Title: Proteome of mouse embryonic stem cells over a time course of acute ZFP143 degradation

Mouse E14 embryonic stem cells grown in serum-free 2i medium carried an FKBP degron tag knocked into both copies of the endogenous Zfp143 gene. Adding the degrader dTAG-V1 recruits a cellular E3 ubiquitin ligase to the tagged protein, so ZFP143 is destroyed within hours. Cells were sampled after 2, 6 and 24 hours of dTAG-V1 and compared with vehicle-treated cells. ZFP143 (ZNF143 in human) is a sequence-specific transcription factor that binds gene promoters and has also been proposed to organise chromatin loops. This study found instead that its loss leaves chromatin loops unchanged and mainly reduces the expression of nuclear-encoded mitochondrial genes.

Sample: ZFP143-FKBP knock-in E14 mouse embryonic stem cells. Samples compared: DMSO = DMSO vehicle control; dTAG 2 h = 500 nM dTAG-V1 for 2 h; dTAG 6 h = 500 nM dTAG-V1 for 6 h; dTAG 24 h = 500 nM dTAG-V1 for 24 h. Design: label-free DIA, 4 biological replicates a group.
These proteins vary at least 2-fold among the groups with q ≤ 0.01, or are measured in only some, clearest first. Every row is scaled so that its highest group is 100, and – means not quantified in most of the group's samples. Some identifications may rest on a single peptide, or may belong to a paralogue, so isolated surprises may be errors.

gene	protein id	DMSO	dTAG 2 h	dTAG 6 h	dTAG 24 h
Custos	Q3UY34	100	98	70	22
Smarcal1	Q8BJL0	93	100	80	31
Ubxn8	Q9QZ49	9	19	55	100
Timm8b	P62077	100	97	91	37
Trub1	Q8C0D0	87	100	71	31
Zcchc3	Q8BPK2	91	100	78	28
Poglut2	Q9JHP7	92	100	79	26
Chchd1	Q9CQA6	86	100	91	27
Sil1	Q9EPK6	28	36	41	100
Bin2	D3Z6Q9	95	100	79	35
Bola1	Q9D8S9	100	98	78	36
Scrib	Q80U72	100	94	86	47
Unk	Q8BL48	92	100	81	39
Ctu1	Q99J10	100	98	92	34
Lmnb2	P21619	99	100	81	49
Ubr2	Q6WKZ8	98	100	86	45
Ric8a	Q3TIR3	99	100	86	36
Fam185a	Q7TPD2	98	100	85	36
Tmub1	Q9JMG3	100	100	74	27
Hmg20a	Q9DC33	95	100	79	42
Snapin	Q9Z266	100	84	64	30
Rexo2	Q9D8S4	100	97	86	46
Clpb	Q60649	100	91	88	40
Trmt10a	Q8C1Z8	36	41	53	100
Cpox	P36552	95	100	80	36
Fto	Q8BGW1	99	100	88	49
Mrps17	Q9CQE3	100	99	85	47
Znf568	E9PYI1	100	99	75	49
Mrpl24	Q9CQ06	97	100	84	49
Tmem214	Q8BM55	100	92	87	40
Timm13	P62075	99	100	90	47
Acadvl	P50544	95	100	86	45
Mrpl11	Q9CQF0	100	93	85	49
Acad8	Q9D7B6	100	90	87	44
Mrps14	Q9CR88	100	95	85	47
Smap	Q9R0P4	100	95	89	49

Most of the proteins that vary lose abundance mainly at 24 hours, after a milder dip at 6 hours. Many of them are mitochondrial: mitoribosome subunits (Mrps14, Mrps17, Mrpl24, Chchd1), the intermembrane-space import chaperones Timm8b and Timm13, and the mitochondrial enzymes Rexo2, Clpb and Cpox. This delay fits protein turnover lagging behind a loss of transcription. A smaller set, including Ubxn8, Sil1 and Trmt10a, peaks at 24 hours instead.